# Proteome profiles of mouse primary, immortalised and tumour-derived macrophage models [1-386 of 4634]

Bone marrow-derived macrophages (BMDMs) from wild-type and Msr1 knockout C57BL/6J mice are compared with J2 virus-immortalised versions of both (iBMDMs) and with three widely used macrophage lines. J774A.1 came from a BALB/c reticulum cell sarcoma, RAW264.7 from BALB/c cells transformed with Abelson leukaemia virus, and BMA3.1A7 from C57BL/6 bone marrow. MSR1 is the class A scavenger receptor, which takes up polyanionic ligands and helps drive phagocytosis and inflammatory signalling. Primary BMDMs are grown with L929-conditioned medium as a source of M-CSF, while the iBMDMs were gradually weaned off it during immortalisation.

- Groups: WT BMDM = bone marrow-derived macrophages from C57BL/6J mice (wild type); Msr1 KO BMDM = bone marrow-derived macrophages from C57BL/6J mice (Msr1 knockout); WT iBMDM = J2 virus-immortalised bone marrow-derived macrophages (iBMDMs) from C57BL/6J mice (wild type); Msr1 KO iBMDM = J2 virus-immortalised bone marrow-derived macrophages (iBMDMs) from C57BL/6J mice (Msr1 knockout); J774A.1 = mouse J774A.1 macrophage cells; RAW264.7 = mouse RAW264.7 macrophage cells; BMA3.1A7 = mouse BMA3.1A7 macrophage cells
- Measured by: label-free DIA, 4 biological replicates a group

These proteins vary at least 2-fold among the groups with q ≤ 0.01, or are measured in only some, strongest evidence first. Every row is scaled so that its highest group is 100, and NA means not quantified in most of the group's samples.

symbol,name,WT BMDM,Msr1 KO BMDM,WT iBMDM,Msr1 KO iBMDM,J774A.1,RAW264.7,BMA3.1A7
Mpeg1,Macrophage-expressed gene 1 protein,80,100,1,<1,14,3,<1
C4b,Complement C4-B,41,100,<1,<1,4,<1,<1
Lamtor1,Ragulator complex protein LAMTOR1,100,87,5,1,19,27,22
Phgdh,D-3-phosphoglycerate dehydrogenase,8,10,95,51,1,63,100
Slc7a8,Large neutral amino acids transporter small subunit 2,61,100,NA,3,62,<1,4
Anxa1,Annexin A1,100,80,4,6,9,24,1
C5ar1,C5a anaphylatoxin chemotactic receptor 1,100,91,<1,2,27,2,20
C3,Complement C3,71,100,<1,<1,5,<1,<1
S100a10,Protein S100-A10,100,62,<1,<1,2,8,5
Psph,Phosphoserine phosphatase,11,19,59,31,<1,79,100
Gpnmb,Transmembrane glycoprotein NMB,95,100,45,66,<1,16,2
Iap,IgE-binding protein,1,1,5,2,94,10,100
Ifitm3,Interferon-induced transmembrane protein 3,27,19,1,2,100,19,23
Kctd12,BTB/POZ domain-containing protein KCTD12,100,96,8,5,26,1,20
Esyt1,Extended synaptotagmin-1,97,100,3,4,6,14,6
Ehd1,EH domain-containing protein 1,100,94,2,7,57,50,67
H1-0,Histone H1.0,44,35,6,1,34,37,100
H2bc21/H2bc26/H2bu2,Histone H2B type 2-E,23,18,<1,NA,44,7,100
Vat1,Synaptic vesicle membrane protein VAT-1 homolog,100,99,30,33,1,29,NA
Arsb,Arylsulfatase B,46,49,3,2,100,23,11
Gpx1,Glutathione peroxidase 1,100,90,NA,1,24,8,7
Lyz2,Lysozyme C-2,100,95,5,5,9,7,1
Nqo1,NAD(P)H dehydrogenase [quinone] 1,100,91,<1,NA,NA,<1,NA
Flna,Filamin-A,100,92,27,26,23,44,4
Dab2,Disabled homolog 2,86,100,2,12,73,9,58
Stom,Stomatin,100,99,25,36,47,90,3
Anpep,Aminopeptidase N,100,76,39,54,<1,8,NA
Cd74,H-2 class II histocompatibility antigen gamma chain,11,10,1,<1,100,62,27
Lgals9,Galectin-9,100,93,17,9,35,34,2
Pld3,5'-3' exonuclease PLD3,100,98,9,2,9,11,NA
Tubb2a/Tubb2b,Tubulin beta-2A chain,100,100,4,2,18,17,3
Tlr13,Toll-like receptor 13,100,94,6,6,20,6,2
Lrrc25,Leucine-rich repeat-containing protein 25,100,68,1,2,32,6,5
Mtpn,Myotrophin,100,84,6,3,2,6,33
Lgals3,Galectin-3,100,81,37,57,12,48,3
Psap,Prosaposin,100,90,28,43,16,8,3
Myof,Myoferlin,100,98,45,32,33,86,3
Lipa,Lysosomal acid lipase/cholesteryl ester hydrolase,95,100,11,17,23,7,2
Acy1,Aminoacylase-1,2,NA,100,38,44,13,80
Gm2a,Ganglioside GM2 activator,100,70,14,3,3,12,NA
Hmox1,Heme oxygenase 1,87,100,3,8,14,5,3
Gstm1,Glutathione S-transferase Mu 1,86,75,100,27,7,8,3
C1qb,Complement C1q subcomponent subunit B,76,65,<1,1,100,NA,6
Nceh1,Neutral cholesterol ester hydrolase 1,94,100,32,15,43,17,4
Atox1,Copper transport protein ATOX1,100,78,19,5,7,13,18
H2bc14/H2bc1/H2bc3/…,Histone H2B type 1-M,83,100,3,3,4,4,44
Dnajc5,DnaJ homolog subfamily C member 5,83,100,2,NA,2,2,30
Tpm4,Tropomyosin alpha-4 chain,100,93,7,5,18,18,24
Ctsd,Cathepsin D,82,100,11,17,33,13,4
Flnb,Filamin-B,19,17,58,67,2,100,NA
Nrp1,Neuropilin-1,76,100,11,15,42,4,14
Blvrb,Flavin reductase (NADPH),100,95,9,4,31,12,15
Bsg,Basigin,5,5,74,32,33,100,36
Tmem106a,Transmembrane protein 106A,92,100,6,8,28,7,5
Tmem63a,Mechanosensitive cation channel TMEM63A,100,86,6,2,57,36,28
Fabp5,Fatty acid-binding protein 5,41,40,100,66,5,14,3
Lrp1,Prolow-density lipoprotein receptor-related protein 1,83,100,5,13,76,52,20
Snrpg,Small nuclear ribonucleoprotein G,9,7,71,89,100,91,17
Pgrmc1,Membrane-associated progesterone receptor component 1,100,95,7,14,53,33,24
Gclm,Glutamate--cysteine ligase regulatory subunit,74,100,3,6,21,7,13
Sdad1,Protein SDA1 homolog,6,8,64,92,44,48,100
Calm1/Calm2/Calm3,Calmodulin-1,100,87,<1,NA,NA,1,15
Cstb,Cystatin-B,100,82,27,12,6,14,9
Syngr1,Synaptogyrin-1,100,93,21,26,2,8,NA
Tpd52,Tumor protein D52,100,98,13,5,12,11,20
Igf2bp3,Insulin-like growth factor 2 mRNA-binding protein 3,NA,NA,31,NA,100,3,58
Slc37a2,Glucose-6-phosphate exchanger SLC37A2,100,95,18,17,49,17,5
Msra,Mitochondrial peptide methionine sulfoxide reductase,100,93,26,19,6,33,15
Smpdl3a,Cyclic GMP-AMP phosphodiesterase SMPDL3A,94,100,NA,NA,NA,2,NA
Add1,Alpha-adducin,100,97,31,5,18,75,46
Slc15a3,Solute carrier family 15 member 3,38,41,4,2,100,NA,11
Evl,Ena/VASP-like protein,100,80,48,39,6,13,4
Npc1,NPC intracellular cholesterol transporter 1,94,100,16,16,11,9,5
Ifi204,Interferon-activable protein 204,100,55,24,9,20,15,1
Gmfg,Glia maturation factor gamma,100,63,8,3,40,5,15
Slc16a1,Monocarboxylate transporter 1,13,6,100,99,41,64,86
Creg1,Protein CREG1,100,82,5,6,11,4,8
Gsn,Gelsolin,100,100,8,9,12,36,7
Adss1,Adenylosuccinate synthetase isozyme 1,95,100,8,5,5,67,4
S100a13,Protein S100-A13,100,68,12,3,2,11,11
Syk,Tyrosine-protein kinase SYK,97,100,38,45,4,21,14
Gyg1,Glycogenin-1,85,97,100,34,19,32,7
Lsp1,Lymphocyte-specific protein 1,100,94,11,5,64,19,56
Abhd14b,Putative protein-lysine deacylase ABHD14B,97,100,76,47,26,2,49
Abhd12,Lysophosphatidylserine lipase ABHD12,77,84,33,22,100,8,15
Ctss,Cathepsin S,100,88,18,23,26,43,5
Cat,Catalase,100,99,22,21,22,12,5
Ppt1,Palmitoyl-protein thioesterase 1,100,90,7,3,68,28,12
Niban1,Protein Niban 1,77,82,4,NA,100,55,69
Pus7,Pseudouridylate synthase 7 homolog,5,4,90,100,19,59,76
Cd14,Monocyte differentiation antigen CD14,100,83,4,12,58,80,5
Capn2,Calpain-2 catalytic subunit,100,95,4,10,46,47,18
Gatm,"Glycine amidinotransferase, mitochondrial",6,7,5,NA,100,33,NA
Rnf13,E3 ubiquitin-protein ligase RNF13,100,96,10,11,28,8,5
Mug1,Murinoglobulin-1,60,100,NA,<1,16,NA,NA
S100a4,Protein S100-A4,100,69,9,5,8,37,28
Cd68,Macrosialin,95,100,15,26,18,12,7
Akr1b8,Aldose reductase-related protein 2,25,24,8,12,100,30,3
Zyx,Zyxin,83,72,24,4,100,10,56
Mrto4,mRNA turnover protein 4 homolog,8,10,70,100,97,51,84
Gstp1,Glutathione S-transferase P 1,18,14,87,100,1,6,23
Rcsd1,CapZ-interacting protein,48,49,NA,3,50,7,100
Cd9,CD9 antigen,100,96,14,16,3,3,10
H1-1,Histone H1.1,76,77,4,NA,23,17,100
Ddx18,ATP-dependent RNA helicase DDX18,8,11,42,77,93,32,100
Msr1,Macrophage scavenger receptor types I and II,28,NA,NA,NA,100,16,4
Atp6v0a1,V-type proton ATPase 116 kDa subunit a 1,92,100,36,27,27,9,5
Hpgds,Hematopoietic prostaglandin D synthase,100,87,76,64,4,27,8
Myl6,Myosin light polypeptide 6,100,89,18,8,8,11,31
Nherf1,Na(+)/H(+) exchange regulatory cofactor NHE-RF1,97,100,20,11,8,13,32
Cd180,CD180 antigen,91,100,4,12,24,38,NA
Nle1,Notchless protein homolog 1,6,12,89,85,56,52,100
Ctsb,Cathepsin B,96,100,7,13,22,15,5
Pdcd11,Protein RRP5 homolog,9,11,63,100,66,43,72
Ddx47,Probable ATP-dependent RNA helicase DDX47,10,10,71,81,100,47,89
Eno3,Beta-enolase,4,4,100,43,40,68,66
Las1l,Ribosomal biogenesis protein LAS1L,11,4,66,100,74,44,40
Mpp1,55 kDa erythrocyte membrane protein,94,100,41,33,47,32,6
Rad23a,UV excision repair protein RAD23 homolog A,100,88,17,14,8,8,60
Fmnl1,Formin-like protein 1,76,79,10,15,90,63,100
Nol10,Nucleolar protein 10,7,8,66,96,83,62,100
Bag2,BAG family molecular chaperone regulator 2,4,NA,50,100,38,49,32
Clta,Clathrin light chain A,100,84,21,11,10,14,32
Ppid,Peptidyl-prolyl cis-trans isomerase D,12,13,100,61,25,74,64
Dbi,Acyl-CoA-binding protein,87,50,21,12,4,7,100
Marcks,Myristoylated alanine-rich C-kinase substrate,100,74,20,4,10,NA,14
Plec,Plectin,100,98,9,18,72,50,25
Galns,N-acetylgalactosamine-6-sulfatase,89,100,12,9,21,13,6
Bcl2l1,Bcl-2-like protein 1,100,98,8,9,76,16,87
Itgb2,Integrin beta-2,100,95,15,14,31,34,7
Gphn,Gephyrin,45,36,75,57,9,100,80
Basp1,Brain acid soluble protein 1,100,76,15,5,85,11,NA
Apobr,Apolipoprotein B receptor,94,100,19,9,48,44,23
Npm3,Nucleoplasmin-3,8,11,100,94,90,66,68
Colec12,Collectin-12,5,6,53,70,100,25,NA
Hck,Tyrosine-protein kinase HCK,77,72,NA,NA,17,100,5
Dcxr,L-xylulose reductase,98,100,21,37,7,19,6
Csf1r,Macrophage colony-stimulating factor 1 receptor,100,95,9,9,52,22,5
Itsn1,Intersectin-1,93,100,6,7,25,15,45
Rufy3,Protein RUFY3,98,100,32,24,6,16,11
Psat1,Phosphoserine aminotransferase,11,13,79,66,50,92,100
Aga,N(4)-(beta-N-acetylglucosaminyl)-L-asparaginase,100,69,12,8,13,12,12
Pstpip1,Proline-serine-threonine phosphatase-interacting protein 1,100,94,5,28,80,52,27
Polr1e,DNA-directed RNA polymerase I subunit RPA49,4,13,90,100,58,40,76
Pwp2,Periodic tryptophan protein 2 homolog,9,10,70,100,66,43,92
Nat10,RNA cytidine acetyltransferase,11,14,99,100,78,68,81
Rps27a/Uba52,Ubiquitin-ribosomal protein eS31 fusion protein,87,100,10,8,12,19,32
Rgs10,Regulator of G-protein signaling 10,100,91,18,9,22,31,14
Fcgr2,Low affinity immunoglobulin gamma Fc region receptor II,100,89,15,3,87,3,36
Mrps9,Small ribosomal subunit protein uS9m,15,10,88,100,82,77,65
Gns,N-acetylglucosamine-6-sulfatase,100,98,24,18,30,21,7
Gnb1,Guanine nucleotide-binding protein G(I)/G(S)/G(T) subunit beta-1,64,81,60,100,90,85,4
Rcl1,RNA 3'-terminal phosphate cyclase-like protein,NA,6,65,100,70,36,70
Akr1c13,Aldo-keto reductase family 1 member C13,99,100,83,79,NA,7,NA
Noc2l,Nucleolar complex protein 2 homolog,5,15,76,100,90,57,58
Ftl1,Ferritin light chain 1,100,98,8,13,11,33,10
Aldh3b1,Aldehyde dehydrogenase family 3 member B1,91,100,47,29,19,41,6
Pak1,Serine/threonine-protein kinase PAK 1,43,45,NA,5,9,100,17
Rpf2,Ribosome production factor 2 homolog,9,13,62,79,100,65,54
Kpna4,Importin subunit alpha-3,100,93,9,14,19,9,75
Sash1,SAM and SH3 domain-containing protein 1,87,100,7,15,31,22,12
Hexb,Beta-hexosaminidase subunit beta,98,100,34,28,19,42,5
Siglec1,Sialoadhesin,76,100,60,39,NA,3,12
Pik3ap1,Phosphoinositide 3-kinase adapter protein 1,100,99,8,6,45,39,55
Sgpl1,Sphingosine-1-phosphate lyase 1,93,100,40,44,23,32,7
Utp6,U3 small nucleolar RNA-associated protein 6 homolog,NA,6,62,100,69,37,95
Ndufa11,NADH dehydrogenase [ubiquinone] 1 alpha subcomplex subunit 11,14,NA,100,79,74,61,5
Nqo2,Ribosyldihydronicotinamide dehydrogenase [quinone],87,100,33,39,11,54,6
Hip1,Huntingtin-interacting protein 1,84,100,24,34,45,10,17
Mettl16,RNA N(6)-adenosine-methyltransferase METTL16,7,10,76,100,47,36,31
Hspa4l,Heat shock 70 kDa protein 4L,100,93,29,6,16,83,38
Myo1f,Unconventional myosin-If,98,100,18,23,13,22,10
Cox5a,"Cytochrome c oxidase subunit 5A, mitochondrial",100,80,20,12,9,17,37
Anxa4,Annexin A4,100,95,19,16,11,55,7
Ap3s1,AP-3 complex subunit sigma-1,95,100,45,38,9,23,28
Efhd2,EF-hand domain-containing protein D2,100,98,13,13,26,21,30
Nenf,Neudesin,84,100,15,2,9,17,39
Npc2,NPC intracellular cholesterol transporter 2,100,97,44,33,40,20,8
Itgam,Integrin alpha-M,100,92,11,13,62,25,14
Ndrg1,Protein NDRG1,19,19,17,5,7,100,55
Wdr12,Ribosome biogenesis protein WDR12,8,9,77,100,88,47,66
Vac14,Protein VAC14 homolog,88,100,63,66,40,41,11
Vwa5a,von Willebrand factor A domain-containing protein 5A,100,95,20,18,29,52,9
Tbc1d8b,TBC1 domain family member 8B,100,82,22,12,11,20,35
Alox5ap,Arachidonate 5-lipoxygenase-activating protein,90,100,10,17,24,15,10
Vasp,Vasodilator-stimulated phosphoprotein,32,30,18,10,57,100,49
Mical1,[F-actin]-monooxygenase MICAL1,100,85,44,40,9,NA,26
Fbll1,RNA 2'-O-methyltransferase FBLL1,11,14,69,79,100,55,51
Pcyt1a,Choline-phosphate cytidylyltransferase A,100,84,19,NA,8,55,19
Pla2g4a,Cytosolic phospholipase A2,11,16,21,54,53,60,100
Rpf1,Ribosome production factor 1,5,5,42,59,100,38,44
Txndc17,Thioredoxin domain-containing protein 17,85,100,50,29,10,30,53
Fth1,Ferritin heavy chain,79,100,11,11,11,23,11
Ruvbl2,RuvB-like 2,18,14,100,91,79,72,81
Yars2,"Tyrosine--tRNA ligase, mitochondrial",8,9,65,100,39,56,62
Sp110,Sp110 nuclear body protein,66,37,9,6,100,24,36
Ezr,Ezrin,95,100,4,3,84,50,48
Tln1,Talin-1,98,100,15,25,23,52,26
Tsr1,Pre-rRNA-processing protein TSR1 homolog,10,12,76,79,58,66,100
Rrp9,U3 small nucleolar RNA-interacting protein 2,11,12,53,80,65,45,100
Cd28,T-cell-specific surface glycoprotein CD28,97,100,86,96,5,NA,55
Rpl22l1,Ribosomal protein eL22-like 1,12,14,27,38,41,25,100
Ap1s2,AP-1 complex subunit sigma-2,73,100,NA,NA,4,6,NA
Tpm1,Tropomyosin alpha-1 chain,100,73,20,8,15,48,25
Sh3kbp1,SH3 domain-containing kinase-binding protein 1,100,86,26,19,6,15,14
Pno1,RNA-binding protein PNO1,6,NA,73,80,61,53,100
Dimt1,Dimethyladenosine transferase,NA,8,54,59,51,41,100
Thop1,Thimet oligopeptidase,12,12,100,87,14,35,14
Bid,BH3-interacting domain death agonist,84,83,32,21,10,31,100
Plscr3,Phospholipid scramblase 3,99,100,15,3,58,23,26
Polr1c,DNA-directed RNA polymerases I and III subunit RPAC1,12,11,82,100,61,55,47
Atp6v1f,V-type proton ATPase subunit F,100,84,23,15,7,16,47
Dok2,Docking protein 2,91,84,9,14,100,81,47
Fkbp11,Peptidyl-prolyl cis-trans isomerase FKBP11,NA,NA,80,100,6,21,44
Casp7,Caspase-7,100,96,17,5,37,43,60
Man2b1,Lysosomal alpha-mannosidase,100,81,12,12,58,19,8
Gbe1,"1,4-alpha-glucan-branching enzyme",88,100,18,11,9,42,33
Sh3bgrl3,SH3 domain-binding glutamic acid-rich-like protein 3,100,85,61,48,7,44,86
Gsr,"Glutathione reductase, mitochondrial",69,74,53,42,100,92,10
Wdr74,WD repeat-containing protein 74,4,NA,51,65,100,36,38
Hgsnat,Heparan-alpha-glucosaminide N-acetyltransferase,94,100,19,33,13,11,4
Emb,Embigin,72,70,7,100,16,NA,88
C1qc,Complement C1q subcomponent subunit C,100,96,NA,NA,89,NA,6
Anxa2,Annexin A2,100,86,10,17,29,74,15
S100a6,Protein S100-A6,100,50,NA,NA,2,2,31
Bcl7b,B-cell CLL/lymphoma 7 protein family member B,88,100,12,9,14,7,91
Sirpa,Tyrosine-protein phosphatase non-receptor type substrate 1,100,98,44,41,82,44,9
Polr1b,DNA-directed RNA polymerase I subunit RPA2,7,11,79,100,42,33,41
Prmt1,Protein arginine N-methyltransferase 1,7,12,100,93,76,61,49
Imp3,U3 small nucleolar ribonucleoprotein protein IMP3,NA,11,66,100,86,45,72
Ripk3,Receptor-interacting serine/threonine-protein kinase 3,46,46,5,NA,65,73,100
Entpd1,Ectonucleoside triphosphate diphosphohydrolase 1,100,74,4,17,4,NA,NA
Cotl1,Coactosin-like protein,100,97,34,18,39,13,27
Trim47,E3 ubiquitin-protein ligase TRIM47,89,100,18,15,35,6,8
Slc44a2,Choline transporter-like protein 2,64,68,20,100,6,23,16
Shmt2,"Serine hydroxymethyltransferase, mitochondrial",15,15,73,77,77,76,100
Stx7,Syntaxin-7,100,91,14,13,28,30,14
Cebpz,CCAAT/enhancer-binding protein zeta,NA,6,80,100,95,61,58
Gdi1,Rab GDP dissociation inhibitor alpha,99,100,29,7,29,58,68
Nfatc2,"Nuclear factor of activated T-cells, cytoplasmic 2",64,62,15,10,89,34,100
Utp18,U3 small nucleolar RNA-associated protein 18 homolog,11,15,72,100,92,56,88
Ptgs1,Prostaglandin G/H synthase 1,7,12,6,7,100,1,33
Prcp,Lysosomal Pro-X carboxypeptidase,100,72,14,10,48,64,6
Gsto1,Glutathione S-transferase omega-1,46,47,100,75,12,22,48
Emg1,Ribosomal RNA small subunit methyltransferase NEP1,NA,5,79,100,91,42,62
Camk2d,Calcium/calmodulin-dependent protein kinase type II subunit delta,86,100,20,9,62,30,26
Gfm1,"Elongation factor G, mitochondrial",13,15,100,93,51,45,30
Rab11fip5,Rab11 family-interacting protein 5,100,83,21,10,11,30,9
Nhlrc3,NHL repeat-containing protein 3,96,100,26,12,40,18,2
Acaa1a,"3-ketoacyl-CoA thiolase A, peroxisomal",25,21,32,18,18,100,11
Noc4l,Nucleolar complex protein 4 homolog,7,NA,76,94,53,39,100
Kif13a,Kinesin-like protein KIF13A,81,100,30,21,5,14,4
Fv4,Retrovirus-related Env polyprotein from Fv-4 locus,5,6,8,17,16,100,38
Nucb1,Nucleobindin-1,100,96,41,21,15,25,41
Snx18,Sorting nexin-18,33,41,11,15,50,8,100
Gpr84,G-protein coupled receptor 84,2,4,NA,NA,100,7,19
Gpt,Alanine aminotransferase 1,NA,NA,100,2,NA,NA,8
Aatf,Protein AATF,8,16,59,78,76,49,100
Ftsj3,pre-rRNA 2'-O-ribose RNA methyltransferase FTSJ3,10,12,65,91,100,49,96
Map4,Microtubule-associated protein 4,88,100,15,10,21,26,40
Utp25,U3 small nucleolar RNA-associated protein 25 homolog,NA,8,63,84,84,67,100
Ncl,Nucleolin,16,17,72,85,75,65,100
Cox5b,"Cytochrome c oxidase subunit 5B, mitochondrial",100,67,25,14,7,18,31
Elp2,Elongator complex protein 2,9,14,100,59,27,43,58
Akr1b7/Akr1b8,Aldo-keto reductase family 1 member B7,42,35,11,7,100,28,7
Spout1,28S rRNA (uridine-N(3))-methyltransferase,6,11,87,92,100,61,96
H2-L/H2-D1,"H-2 class I histocompatibility antigen, L-D alpha chain",100,84,21,8,20,17,10
Aldh3a2,Aldehyde dehydrogenase family 3 member A2,100,94,16,23,66,33,9
Cyb5a,Cytochrome b5,100,92,23,17,18,33,13
Cbx5,Chromobox protein homolog 5,12,12,51,42,100,36,94
Cnbp,CCHC-type zinc finger nucleic acid binding protein,9,12,100,84,78,78,26
Nop2,28S rRNA (cytosine-C(5))-methyltransferase,12,13,64,81,100,50,82
Galnt1,Polypeptide N-acetylgalactosaminyltransferase 1,93,100,10,11,25,14,51
Dnajb4,DnaJ homolog subfamily B member 4,100,70,10,11,NA,19,4
Idh3g,"Isocitrate dehydrogenase [NAD] subunit gamma 1, mitochondrial",17,14,81,100,88,59,33
Gltp,Glycolipid transfer protein,100,65,9,13,5,9,17
Abcc3,ATP-binding cassette sub-family C member 3,35,38,3,5,100,NA,5
Nlrp3,"NACHT, LRR and PYD domains-containing protein 3",31,37,NA,8,78,55,100
Eif2b1,Translation initiation factor eIF2B subunit alpha,5,19,100,94,26,56,76
Ndrg3,Protein NDRG3,11,17,100,59,48,56,48
Ripk1,Receptor-interacting serine/threonine-protein kinase 1,95,100,54,48,21,37,11
Wwp1,NEDD4-like E3 ubiquitin-protein ligase WWP1,100,92,2,6,NA,NA,NA
Ddx27,Probable ATP-dependent RNA helicase DDX27,11,12,70,65,99,39,100
Evi2b,Protein EVI2B,100,88,12,10,35,22,12
Nsun2,RNA cytosine C(5)-methyltransferase NSUN2,18,20,88,100,36,65,92
Dkc1,H/ACA ribonucleoprotein complex subunit DKC1,17,17,81,82,100,53,76
Nifk,MKI67 FHA domain-interacting nucleolar phosphoprotein,11,14,54,100,76,47,83
Samsn1,SAM domain-containing protein SAMSN-1,32,42,4,17,17,24,100
Adi1,Acireductone dioxygenase,10,13,100,51,7,42,32
Rab5c,Ras-related protein Rab-5C,100,94,18,14,37,26,27
Wdr43,WD repeat-containing protein 43,11,9,64,100,94,47,86
Rbpj,Recombining binding protein suppressor of hairless,17,21,21,27,98,78,100
Eral1,"GTPase Era, mitochondrial",6,NA,68,100,64,58,93
Rcc2,Protein RCC2,16,18,68,59,45,100,86
Vim,Vimentin,100,92,10,28,47,40,13
Cd300a,CMRF35-like molecule 8,100,96,44,71,5,29,NA
Coro1a,Coronin-1A,73,63,33,15,100,58,84
Arl6ip1,ADP-ribosylation factor-like protein 6-interacting protein 1,100,84,16,17,9,11,31
Lyar,Cell growth-regulating nucleolar protein,9,9,43,75,52,32,100
Rprd1a,Regulation of nuclear pre-mRNA domain-containing protein 1A,7,20,62,39,21,41,100
Gnl3,Guanine nucleotide-binding protein-like 3,16,15,81,89,60,77,100
Cyth4,Cytohesin-4,96,100,11,17,54,78,37
Hcls1,Hematopoietic lineage cell-specific protein,100,95,18,15,16,35,35
Sfxn3,Sideroflexin-3,100,95,25,23,31,23,13
Homer3,Homer protein homolog 3,88,100,3,5,NA,7,NA
Aldh18a1,Delta-1-pyrroline-5-carboxylate synthase,15,18,62,58,26,59,100
Lig3,DNA ligase 3,10,13,80,89,53,85,100
P2rx4,P2X purinoceptor 4,100,92,27,14,13,3,NA
Ngdn,Neuroguidin,5,12,46,64,64,47,100
C3ar1,C3a anaphylatoxin chemotactic receptor,100,88,7,NA,95,NA,2
Cd84,SLAM family member 5,100,97,16,21,6,NA,NA
Krt8/Vim,"Keratin, type II cytoskeletal 8",100,93,9,27,46,32,13
Ptms,Parathymosin,100,76,21,NA,12,6,31
Nop14,Nucleolar protein 14,11,12,69,86,50,39,100
Fcho2,F-BAR domain only protein 2,100,85,10,11,24,24,21
Ugt1a7,UDP-glucuronosyltransferase 1A7,100,95,12,26,94,28,27
Slc2a1,"Solute carrier family 2, facilitated glucose transporter member 1",4,8,25,33,82,74,100
Ddx24,ATP-dependent RNA helicase DDX24,9,9,39,59,100,55,61
Lamtor3,Ragulator complex protein LAMTOR3,100,90,12,10,16,23,35
Mif,Macrophage migration inhibitory factor,12,13,100,71,12,100,27
Sh3gl1,Endophilin-A2,95,100,16,20,62,23,41
Msh2,DNA mismatch repair protein Msh2,12,15,52,56,59,46,100
Hexa,Beta-hexosaminidase subunit alpha,100,91,18,17,28,32,8
Lrpap1,Alpha-2-macroglobulin receptor-associated protein,92,100,22,26,26,13,15
Mybbp1a,Myb-binding protein 1A,15,17,56,66,70,41,100
Tbc1d2b,TBC1 domain family member 2B,80,100,12,21,8,23,NA
Pea15,Astrocytic phosphoprotein PEA-15,100,69,22,6,13,8,25
Syne3,Nesprin-3,100,97,14,12,82,88,69
Rhob,Rho-related GTP-binding protein RhoB,80,100,13,49,78,NA,11
Rufy1,RUN and FYVE domain-containing protein 1,100,97,69,60,43,63,6
Adam8,Disintegrin and metalloproteinase domain-containing protein 8,72,100,NA,NA,62,5,29
Ehd4,EH domain-containing protein 4,100,96,18,12,25,29,22
Tp53,Cellular tumor antigen p53,NA,NA,100,4,4,NA,NA
Tbxas1,Thromboxane-A synthase,79,100,NA,18,3,NA,NA
Nes,Nestin,11,5,NA,NA,100,NA,60
Myh14/Myh9,Myosin-14,79,100,NA,NA,<1,9,19
Rasa4,Ras GTPase-activating protein 4,100,86,6,NA,19,65,10
Limd2,LIM domain-containing protein 2,14,31,11,4,25,9,100
Rhoc/Rhoa,Rho-related GTP-binding protein RhoC,24,16,62,60,63,100,8
Utp14a,U3 small nucleolar RNA-associated protein 14 homolog A,10,12,80,99,65,61,100
Mrps23,Small ribosomal subunit protein mS23,11,12,78,100,79,70,37
Rrp7a,Ribosomal RNA-processing protein 7 homolog A,4,14,59,100,74,41,69
Lbr,Delta(14)-sterol reductase LBR,24,23,14,17,100,34,81
Itgav,Integrin alpha-V,61,100,14,22,24,9,7
Mapk3,Mitogen-activated protein kinase 3,100,98,15,14,21,32,17
Hells,Lymphocyte-specific helicase,5,7,26,54,100,28,82
Hmga2,High mobility group protein HMGI-C,56,50,15,5,NA,100,NA
Tap1,Antigen peptide transporter 1,100,76,26,9,73,58,15
Tpm3,Tropomyosin alpha-3 chain,100,93,42,17,23,46,55
Nme3,Nucleoside diphosphate kinase 3,16,13,10,12,100,30,NA
Sh3glb1,Endophilin-B1,100,99,30,27,27,42,14
Srm,Spermidine synthase,16,15,100,100,27,57,77
Dph1,2-(3-amino-3-carboxypropyl)histidine synthase subunit 1,3,9,76,72,14,36,100
Coro2a,Coronin-2A,96,100,10,5,8,NA,33
Ptprj,Receptor-type tyrosine-protein phosphatase eta,96,100,19,11,78,48,11
App,Amyloid-beta precursor protein,84,100,6,16,51,16,30
Clip2,CAP-Gly domain-containing linker protein 2,100,99,4,4,16,21,NA
Slc25a24,Mitochondrial adenyl nucleotide antiporter SLC25A24,100,84,14,16,54,36,32
Tfrc,Transferrin receptor protein 1,12,18,39,54,100,22,34
Ampd3,AMP deaminase 3,91,100,11,5,30,15,6
Itm2b,Integral membrane protein 2B,84,100,10,7,29,11,9
Retsat,"All-trans-retinol 13,14-reductase",13,12,22,45,100,24,6
Alcam,CD166 antigen,100,96,17,24,22,45,11
Dock4,Dedicator of cytokinesis protein 4,75,100,31,45,79,8,57
Pbxip1,Pre-B-cell leukemia transcription factor-interacting protein 1,7,40,9,2,100,23,8
Marcksl1,MARCKS-related protein,40,26,NA,NA,14,5,100
Vps37c,Vacuolar protein sorting-associated protein 37C,59,100,24,4,10,13,25
Acox1,Peroxisomal acyl-coenzyme A oxidase 1,83,100,34,57,24,46,4
Itga5,Integrin alpha-5,42,44,18,28,100,7,12
Rbms1,"RNA-binding motif, single-stranded-interacting protein 1",100,100,10,23,29,25,25
Bin1,Myc box-dependent-interacting protein 1,89,100,15,40,32,31,87
Clcn7,H(+)/Cl(-) exchange transporter 7,94,100,35,27,10,23,14
Epb41l1,Band 4.1-like protein 1,100,69,5,NA,NA,3,NA
Tgm2,Protein-glutamine gamma-glutamyltransferase 2,67,71,100,48,NA,8,NA
Rbm19,Probable RNA-binding protein 19,11,9,68,100,68,43,69
Impdh2,Inosine-5'-monophosphate dehydrogenase 2,15,18,79,100,73,47,38
Wdr46,WD repeat-containing protein 46,12,13,62,93,94,43,100
Plbd2,Putative phospholipase B-like 2,100,81,13,14,25,14,14
Itsn2,Intersectin-2,100,96,15,23,41,36,40
Hint2,Adenosine 5'-monophosphoramidase HINT2,100,78,19,9,31,33,47
Dctpp1,dCTP pyrophosphatase 1,15,18,20,16,6,10,100
Sumf2,Inactive C-alpha-formylglycine-generating enzyme 2,82,84,73,100,22,14,58
Tmem43,Transmembrane protein 43,93,97,18,35,100,42,24
Ehd3/Ehd1,EH domain-containing protein 3,100,94,5,11,55,38,100
Tlr7,Toll-like receptor 7,100,92,20,32,55,29,7
Themis2,Protein THEMIS2,100,93,20,9,42,63,37

Primary BMDMs, wild type and Msr1 knockout alike, carry the most complement C3 and C4b, Mpeg1, lysozyme, annexin A1 and Gpnmb, in line with a mature, lysosome-rich macrophage state that the cell lines largely lose. The serine-synthesis enzymes Phgdh and Psph run the other way: they are low in primary cells, high in BMA3.1A7, RAW264.7 and wild-type iBMDMs, and low in J774A.1. The models differ in mouse strain and in culture medium as well as in how they were derived, so not every difference reflects immortalisation alone.